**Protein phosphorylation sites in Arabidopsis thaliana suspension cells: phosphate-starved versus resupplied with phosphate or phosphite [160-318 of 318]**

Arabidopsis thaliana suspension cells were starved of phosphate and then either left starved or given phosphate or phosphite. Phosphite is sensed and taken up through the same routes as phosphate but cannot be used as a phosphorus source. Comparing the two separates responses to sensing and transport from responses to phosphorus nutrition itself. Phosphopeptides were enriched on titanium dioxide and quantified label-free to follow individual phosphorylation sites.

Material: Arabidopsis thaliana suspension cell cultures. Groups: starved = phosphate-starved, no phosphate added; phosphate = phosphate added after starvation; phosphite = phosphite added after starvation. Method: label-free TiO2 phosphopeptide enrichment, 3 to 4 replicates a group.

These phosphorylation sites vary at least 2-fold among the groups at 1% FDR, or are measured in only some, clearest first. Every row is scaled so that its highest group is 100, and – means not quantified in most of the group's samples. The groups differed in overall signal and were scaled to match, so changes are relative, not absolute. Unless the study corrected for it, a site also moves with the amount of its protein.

PRAF1 S798 (PH, RCC1 and FYVE domains-containing protein 1) [Q947D2]: starved = 16, phosphate = 100, phosphite = 11; At5g18500 S51 (Probable receptor-like protein kinase At5g18500) [Q8LEB6]: starved = 10, phosphate = 22, phosphite = 100; At1g15280 S396 (CASC3/Barentsz eIF4AIII binding protein) [AT1G15280]: starved = 9, phosphate = 100, phosphite = 9; At4g12770 T414 (Auxilin-related protein 2) [Q0WQ57]: starved = 15, phosphate = 100, phosphite = 70; MSL6 T119 (Mechanosensitive ion channel protein 6) [Q9SYM1]: starved = 9, phosphate = 23, phosphite = 100; CAMTA5 S324 (Calmodulin-binding transcription activator 5) [O23463]: starved = 12, phosphate = 100, phosphite = 21; NUCL1 S411 (Nucleolin 1) [Q9FVQ1]: starved = 16, phosphate = 100, phosphite = 21; ACBP4 S501 (Acyl-CoA-binding domain-containing protein 4) [Q9MA55]: starved = 12, phosphate = 73, phosphite = 100; RING1A S7 and/or S10 (Putative E3 ubiquitin-protein ligase RING1a) [Q9FKW0]: starved = 13, phosphate = 100, phosphite = –; At3g60380 S389 (cotton fiber protein) [AT3G60380]: starved = 13, phosphate = 100, phosphite = 75; PLL1 S91 (Protein phosphatase 2C 29) [O82302]: starved = 16, phosphate = 100, phosphite = 21; At3g23900 S661 (RNA recognition motif (RRM)-containing protein) [AT3G23900]: starved = 85, phosphate = 15, phosphite = 100; At5g46780 S195 and/or S207 (VQ motif-containing protein) [AT5G46780]: starved = –, phosphate = 10, phosphite = 100; At2g32240 S1274 (early endosome antigen) [AT2G32240]: starved = 15, phosphate = 100, phosphite = 40; IP5P3 S210 and/or S214 (Type IV inositol polyphosphate 5-phosphatase 3) [Q8H0Z6]: starved = 49, phosphate = 17, phosphite = 100.
SCD2 S130 (Coiled-coil domain-containing protein SCD2) [Q8RWD5]: starved = 35, phosphate = 100, phosphite = 10; SCD2 T126 (Coiled-coil domain-containing protein SCD2) [Q8RWD5]: starved = 35, phosphate = 100, phosphite = 10; VQ33 S178 and/or T181 (VQ motif-containing protein 33) [Q9FHZ3]: starved = 12, phosphate = 25, phosphite = 100; RH7 S40 and/or S42 (DEAD-box ATP-dependent RNA helicase 7) [Q39189]: starved = 16, phosphate = 57, phosphite = 100; ILA S2684 and/or S2687 and/or S2689 (Protein ILITYHIA) [F4I893]: starved = 44, phosphate = 100, phosphite = 12; At4g29440 S626 (Regulator of Vps4 activity in the MVB pathway protein) [AT4G29440]: starved = 12, phosphate = 100, phosphite = 56; CYP95 S696 (Peptidyl-prolyl cis-trans isomerase CYP95) [Q8RWY7]: starved = 52, phosphate = 14, phosphite = 100; CPK5 S548 (Calcium-dependent protein kinase 5) [Q38871]: starved = 10, phosphate = 100, phosphite = 39; PUX13 S287 (Plant UBX domain-containing protein 13) [Q9C5G7]: starved = 11, phosphate = 100, phosphite = 26; SCD2 S128 (Coiled-coil domain-containing protein SCD2) [Q8RWD5]: starved = 39, phosphate = 100, phosphite = 12; VCS S712 and/or S713 (Enhancer of mRNA-decapping protein 4) [Q9LTT8]: starved = 12, phosphate = 100, phosphite = –; PUX13 S289 (Plant UBX domain-containing protein 13) [Q9C5G7]: starved = 12, phosphate = 100, phosphite = 42; At4g37090 S104 and/or S106 (UDP-N-acetylmuramoyl-L-alanyl-D-glutamate-2%2C 6-diaminopimelate ligase) [AT4G37090]: starved = 11, phosphate = 37, phosphite = 100; KIN12F T680 (Kinesin-like protein KIN-12F) [F4JDI6]: starved = 14, phosphate = 100, phosphite = 12; INVB S55 (Probable alkaline/neutral invertase B) [Q9SW48]: starved = 17, phosphate = 100, phosphite = 72.
PWP2 S693 (Periodic tryptophan protein 2) [Q8VYZ5]: starved = 19, phosphate = 13, phosphite = 100; PIP2-7 S273 (Aquaporin PIP2-7) [P93004]: starved = 12, phosphate = 100, phosphite = 30; IQD32 S80 (Protein IQ-DOMAIN 32) [Q9FXI5]: starved = 100, phosphate = 20, phosphite = 33; At4g12770 S412 (Auxilin-related protein 2) [Q0WQ57]: starved = 15, phosphate = 100, phosphite = 72; At1g47970 S187 (nucleolin) [AT1G47970]: starved = 58, phosphate = 12, phosphite = 100; PLL1 S89 (Protein phosphatase 2C 29) [O82302]: starved = 17, phosphate = 100, phosphite = 21; DRP2B S843 (Dynamin-2B) [Q9LQ55]: starved = 17, phosphate = 11, phosphite = 100; At5g62550 S103 (microtubule-associated futsch-like protein) [AT5G62550]: starved = 12, phosphate = 100, phosphite = 19; THE1 S491 (Receptor-like protein kinase THESEUS 1) [Q9LK35]: starved = 13, phosphate = 100, phosphite = 61; CINV1 T70 (Alkaline/neutral invertase CINV1) [Q9LQF2]: starved = 20, phosphate = 100, phosphite = 56; CFM9 S360 and/or S371 (CRM-domain containing factor CFM9, mitochondrial) [Q9LT57]: starved = 38, phosphate = 13, phosphite = 100; At4g22290 S142 and/or S150 (Ubiquitin-specific protease family C19-related protein) [AT4G22290]: starved = 14, phosphate = 96, phosphite = 100; NUCL1 S413 (Nucleolin 1) [Q9FVQ1]: starved = 19, phosphate = 100, phosphite = 22; At4g12770 S416 (Auxilin-related protein 2) [Q0WQ57]: starved = 17, phosphate = 100, phosphite = 77; CINV1 S73 (Alkaline/neutral invertase CINV1) [Q9LQF2]: starved = 21, phosphate = 100, phosphite = 55.
At3g21290 S224 and/or S225 (dentin sialophosphoprotein-like protein) [AT3G21290]: starved = 56, phosphate = 100, phosphite = 15; SD22 S790 and/or S796 (G-type lectin S-receptor-like serine/threonine-protein kinase SD2-2) [Q39203]: starved = 100, phosphate = 25, phosphite = 17; AT3G50590.2 S1132 (Transducin/WD40 repeat-like superfamily protein): starved = 100, phosphate = 62, phosphite = 15; IQD14 S206 (Protein IQ-DOMAIN 14) [Q8LPG9]: starved = 22, phosphate = 100, phosphite = 16; HDT2 T102 and/or S103 and/or S104 (Histone deacetylase HDT2) [Q56WH4]: starved = 13, phosphate = 31, phosphite = 100; PPA5 S28 (Soluble inorganic pyrophosphatase 5) [O82597]: starved = 22, phosphate = 100, phosphite = 16; INVB S50 (Probable alkaline/neutral invertase B) [Q9SW48]: starved = 18, phosphate = 100, phosphite = 59; AT5G01400.2 T224 (HEAT repeat-containing protein): starved = 81, phosphate = 100, phosphite = 22; BZIP16 S155 (bZIP transcription factor 16) [Q501B2]: starved = 16, phosphate = 100, phosphite = 15; At4g12770 S151 (Auxilin-related protein 2) [Q0WQ57]: starved = 16, phosphate = 100, phosphite = 28; CINV1 S66 (Alkaline/neutral invertase CINV1) [Q9LQF2]: starved = 22, phosphate = 100, phosphite = 70; PPA5 S29 (Soluble inorganic pyrophosphatase 5) [O82597]: starved = 23, phosphate = 100, phosphite = 17; AT5G50350.1 S223 and/or S225 (hypothetical protein): starved = 85, phosphate = 15, phosphite = 100; ML5 S384 and/or S390 (Protein MEI2-like 5) [Q8VWF5]: starved = 100, phosphate = 20, phosphite = 40; At1g59710 S199 (actin cross-linking protein (DUF569)) [AT1G59710]: starved = 21, phosphate = 100, phosphite = 15.
CBSCBSPB3 T42 (CBS domain-containing protein CBSCBSPB3) [Q9LF97]: starved = 26, phosphate = 100, phosphite = 14; AT4G02720.1 S29 and/or S31 (Ras-induced vulval development antagonist protein): starved = 24, phosphate = 17, phosphite = 100; CYP95 S546 (Peptidyl-prolyl cis-trans isomerase CYP95) [Q8RWY7]: starved = 69, phosphate = 15, phosphite = 100; At2g15860 S90 and/or S93 (BAT2 domain protein) [AT2G15860]: starved = 100, phosphate = 17, phosphite = 84; SC35 S296 (Serine/arginine-rich splicing factor SC35) [Q9FMG4]: starved = 100, phosphate = 17, phosphite = 75; DEGP9 S39 (Protease Do-like 9) [Q9FL12]: starved = 28, phosphate = 100, phosphite = 17; PI4KG7 S120 and/or S125 (Phosphatidylinositol 4-kinase gamma 7) [Q9SI52]: starved = 16, phosphate = 87, phosphite = 100; At3g06170 S310 (Serinc-domain containing serine and sphingolipid biosynthesis protein) [AT3G06170]: starved = 100, phosphate = 19, phosphite = 37; At2g34970 T522 (Trimeric LpxA-like enzyme) [AT2G34970]: starved = 18, phosphate = 26, phosphite = 100; VLN4 S773 (Villin-4) [O65570]: starved = 31, phosphate = 100, phosphite = 18; At3g12590 S129 and/or S142 (Uncharacterized protein) [AT3G12590]: starved = 15, phosphate = 29, phosphite = 100; At4g12770 S409 (Auxilin-related protein 2) [Q0WQ57]: starved = 17, phosphate = 100, phosphite = 81; At5g28040 S11 (Probable transcription factor At5g28040) [F4K5T4]: starved = 100, phosphate = 19, phosphite = 60; CYP95 S548 (Peptidyl-prolyl cis-trans isomerase CYP95) [Q8RWY7]: starved = 54, phosphate = 15, phosphite = 100; TAF2 S1180 (Transcription initiation factor TFIID subunit 2) [Q8LPF0]: starved = 100, phosphate = 76, phosphite = 16.
RS2Z33 S253 (Serine/arginine-rich splicing factor RS2Z33) [Q8VYA5]: starved = 39, phosphate = 16, phosphite = 100; KIN5D T19 (Kinesin-like protein KIN-5D) [Q9LZU5]: starved = 16, phosphate = 100, phosphite = 86; AT3G50590.2 S1133 (Transducin/WD40 repeat-like superfamily protein): starved = 100, phosphate = 62, phosphite = 17; At2g29210 S393 (splicing factor PWI domain-containing protein) [AT2G29210]: starved = 100, phosphate = 19, phosphite = 75; VLN4 S775 (Villin-4) [O65570]: starved = 28, phosphate = 100, phosphite = 16; At2g45520 S76 and/or S81 (coiled-coil protein) [AT2G45520]: starved = 16, phosphate = 100, phosphite = 21; At4g24200 S362 (Transcription elongation factor (TFIIS) family protein) [AT4G24200]: starved = 16, phosphate = 100, phosphite = 24; At2g42690 T174 (Phospholipase A1-IIdelta) [Q9SJI7]: starved = 100, phosphate = 21, phosphite = 28; At2g29210 S391 (splicing factor PWI domain-containing protein) [AT2G29210]: starved = 100, phosphate = 19, phosphite = 75; AT5G01400.2 S223 (HEAT repeat-containing protein): starved = 81, phosphate = 100, phosphite = 22; VLN4 S777 (Villin-4) [O65570]: starved = 33, phosphate = 100, phosphite = 19; XCT S132 (Protein XAP5 CIRCADIAN TIMEKEEPER) [Q8H110]: starved = 69, phosphate = 20, phosphite = 100; IQD14 S216 (Protein IQ-DOMAIN 14) [Q8LPG9]: starved = 26, phosphate = 100, phosphite = 19; PDS5A S1274 (Sister chromatid cohesion protein PDS5 homolog A) [B6EUB3]: starved = 67, phosphate = 100, phosphite = 17; RGGC S355 (RGG repeats nuclear RNA binding protein C) [Q9LVT8]: starved = 20, phosphate = 72, phosphite = 100.
At3g49601 S344 (pre-mRNA-splicing factor) [AT3G49601]: starved = 69, phosphate = 20, phosphite = 100; LARP1A S378 (La-related protein 1A) [Q940X9]: starved = 22, phosphate = 100, phosphite = 21; At3g23900 S841 (RNA recognition motif (RRM)-containing protein) [AT3G23900]: starved = 80, phosphate = 19, phosphite = 100; At3g07660 T262 (flocculation protein (DUF1296)) [AT3G07660]: starved = 45, phosphate = 17, phosphite = 100; CRWN3 S813 (Protein CROWDED NUCLEI 3) [Q9CA42]: starved = 100, phosphate = 18, phosphite = 36; VCS S88 (Enhancer of mRNA-decapping protein 4) [Q9LTT8]: starved = 22, phosphate = 100, phosphite = 55; KING1 S19 (SNF1-related protein kinase regulatory subunit gamma-1) [Q8LBB2]: starved = 100, phosphate = 21, phosphite = 40; DEGP9 S35 (Protease Do-like 9) [Q9FL12]: starved = 27, phosphate = 100, phosphite = 19; CSLD5 S38 and/or S48 (Cellulose synthase-like protein D5) [Q9SRW9]: starved = 23, phosphate = 100, phosphite = 31; SPS1 S684 (Sucrose-phosphate synthase 1) [Q94BT0]: starved = 100, phosphate = 24, phosphite = 28; SCL33 S269 (Serine/arginine-rich SC35-like splicing factor SCL33) [Q9SEU4]: starved = 27, phosphate = 20, phosphite = 100; RTNLB5 S32 (Reticulon-like protein B5) [O82352]: starved = 28, phosphate = 24, phosphite = 100; At4g13350 S159 (NSP (nuclear shuttle protein)-interacting GTPase) [AT4G13350]: starved = 100, phosphate = 28, phosphite = 24; At5g64090 T434 (hyccin) [AT5G64090]: starved = 23, phosphate = 83, phosphite = 100; AT5G43310.5 S753 (COP1-interacting protein-like protein): starved = 100, phosphate = 94, phosphite = 22.
CYP95 S471 (Peptidyl-prolyl cis-trans isomerase CYP95) [Q8RWY7]: starved = 21, phosphate = –, phosphite = 100; At3g49601 S341 (pre-mRNA-splicing factor) [AT3G49601]: starved = 69, phosphate = 20, phosphite = 100; PUX9 S214 (Plant UBX domain-containing protein 9) [Q4V3D3]: starved = 23, phosphate = 100, phosphite = 42; At4g11270 S1002 and/or S1005 (Transducin/WD40 repeat-like superfamily protein) [AT4G11270]: starved = 23, phosphate = 100, phosphite = 42; BSK8 S20 (Serine/threonine-protein kinase BSK8) [Q9FHD7]: starved = 49, phosphate = 21, phosphite = 100; VCR S876 (Varicose-related protein) [Q9LTT9]: starved = 30, phosphate = 100, phosphite = 21; SEC5A T205 (Exocyst complex component SEC5A) [Q8S3U9]: starved = 100, phosphate = 25, phosphite = 38; ROPGAP7 S567 and/or S568 (Rho GTPase-activating protein 7) [Q8RWQ4]: starved = 100, phosphate = 70, phosphite = 25; AT5G53440.2 T820 (LOW protein: zinc finger CCCH domain protein): starved = 34, phosphate = 100, phosphite = 25; AT3G05090.3 S386 (Transducin/WD40 repeat-like superfamily protein): starved = 26, phosphate = 79, phosphite = 100; At1g59710 S204 (actin cross-linking protein (DUF569)) [AT1G59710]: starved = 35, phosphate = 100, phosphite = 23; EDR2 S139 and/or S140 and/or S141 (Protein ENHANCED DISEASE RESISTANCE 2) [F4JSE7]: starved = 100, phosphate = –, phosphite = 24; RPP0C S308 (Large ribosomal subunit protein uL10x) [P57691]: starved = 73, phosphate = 27, phosphite = 100; HOS1 T901 and/or T909 (E3 ubiquitin-protein ligase HOS1) [Q84JU6]: starved = 100, phosphate = 54, phosphite = 23; AT5G50350.1 T384 and/or S388 (hypothetical protein): starved = 100, phosphate = 30, phosphite = 85.
VPS9A S309 (Vacuolar protein sorting-associated protein 9A) [Q9LT31]: starved = 71, phosphate = 100, phosphite = 24; ATG13A S337 (Autophagy-related protein 13a) [Q9SCK0]: starved = 100, phosphate = 64, phosphite = 25; HAG1 T75 (Histone acetyltransferase GCN5) [Q9AR19]: starved = 100, phosphate = 82, phosphite = 27; RTNLB5 S31 (Reticulon-like protein B5) [O82352]: starved = 31, phosphate = 27, phosphite = 100; EPSIN2 S282 (Clathrin interactor EPSIN 2) [Q67YI9]: starved = 100, phosphate = 25, phosphite = 32; At3g55600 S104 (Membrane fusion protein Use1) [AT3G55600]: starved = 100, phosphate = 28, phosphite = 75; LARP1C S25 (La-related protein 1C) [Q94K80]: starved = 27, phosphate = 100, phosphite = 53; CRWN3 S818 (Protein CROWDED NUCLEI 3) [Q9CA42]: starved = 100, phosphate = 29, phosphite = 62; AT1G50120.1 S264 (immunoglobulin): starved = 77, phosphate = 100, phosphite = 26; SEC5A S210 (Exocyst complex component SEC5A) [Q8S3U9]: starved = 100, phosphate = 28, phosphite = 40; ATG13A S341 (Autophagy-related protein 13a) [Q9SCK0]: starved = 100, phosphate = 68, phosphite = 27; At1g20760 T870 (Calcium-binding EF hand family protein) [AT1G20760]: starved = 27, phosphate = 74, phosphite = 100; VCS S830 (Enhancer of mRNA-decapping protein 4) [Q9LTT8]: starved = 43, phosphate = 100, phosphite = 29; At5g28040 S14 (Probable transcription factor At5g28040) [F4K5T4]: starved = 100, phosphate = 27, phosphite = 29; AT1G70770.2 S112 (transmembrane protein (Protein of unknown function DUF2359%2C transmembrane)): starved = 77, phosphate = 28, phosphite = 100.
At5g64090 T425 (hyccin) [AT5G64090]: starved = 29, phosphate = 83, phosphite = 100; At4g22670 S63 (FAM10 family protein At4g22670) [Q93YR3]: starved = 100, phosphate = 33, phosphite = 94; CRWN3 S808 (Protein CROWDED NUCLEI 3) [Q9CA42]: starved = 100, phosphate = 28, phosphite = 39; At2g29210 S401 and/or S403 (splicing factor PWI domain-containing protein) [AT2G29210]: starved = 72, phosphate = 32, phosphite = 100; PDPK1 S382 and/or S385 (3-phosphoinositide-dependent protein kinase 1) [Q9XF67]: starved = 34, phosphate = 100, phosphite = 31; GEBPL T78 (GLABROUS1 enhancer-binding protein-like) [Q9SB42]: starved = 30, phosphate = 100, phosphite = –; DRM3 S168 and/or S171 (Probable inactive DNA (cytosine-5)-methyltransferase DRM3) [Q8H1E8]: starved = 100, phosphate = 30, phosphite = 62; LDL3 S1434 (Lysine-specific histone demethylase 1 homolog 3) [F4JLS1]: starved = 58, phosphate = 100, phosphite = 30; AT1G78880.1 S163 (Ubiquitin-specific protease family C19-related protein): starved = 31, phosphate = 100, phosphite = 70; CESA3 T207 and/or S216 (Cellulose synthase A catalytic subunit 3 [UDP-forming]) [Q941L0]: starved = –, phosphate = 33, phosphite = 100; PUX9 S224 (Plant UBX domain-containing protein 9) [Q4V3D3]: starved = 34, phosphate = 100, phosphite = 43; RAP74 S357 and/or S365 (Transcription initiation factor IIF subunit alpha) [Q9SU25]: starved = 100, phosphate = 32, phosphite = 58; VCR S812 (Varicose-related protein) [Q9LTT9]: starved = 48, phosphate = 100, phosphite = 34; IQD32 T70 (Protein IQ-DOMAIN 32) [Q9FXI5]: starved = 100, phosphate = 34, phosphite = 48; At2g22400 S561 (S-adenosyl-L-methionine-dependent methyltransferases superfamily protein) [AT2G22400]: starved = –, phosphate = 100, phosphite = 35.
VCS S98 (Enhancer of mRNA-decapping protein 4) [Q9LTT8]: starved = 35, phosphate = 100, phosphite = 81; RS2Z33 S211 and/or S219 (Serine/arginine-rich splicing factor RS2Z33) [Q8VYA5]: starved = 85, phosphate = 100, phosphite = 37; VCS S824 (Enhancer of mRNA-decapping protein 4) [Q9LTT8]: starved = 43, phosphate = 100, phosphite = 35; At1g15400 S100 and/or S107 (Uncharacterized protein At1g15400) [Q9XI29]: starved = 100, phosphate = 36, phosphite = 89; NRPB1 S1734 (DNA-directed RNA polymerase II subunit RPB1) [P18616]: starved = 100, phosphate = 35, phosphite = 90; At2g19490 T392 (DNA repair protein recA homolog 3, mitochondrial) [Q9ZUP2]: starved = 63, phosphate = 36, phosphite = 100; AT4G00930.4 S182 (COP1-interacting protein 4.1): starved = –, phosphate = 100, phosphite = 39; SDP1 S617 (Triacylglycerol lipase SDP1) [Q9LZA6]: starved = 100, phosphate = 41, phosphite = 44; AT1G73450.1 S752 (Protein kinase superfamily protein): starved = 45, phosphate = –, phosphite = 100.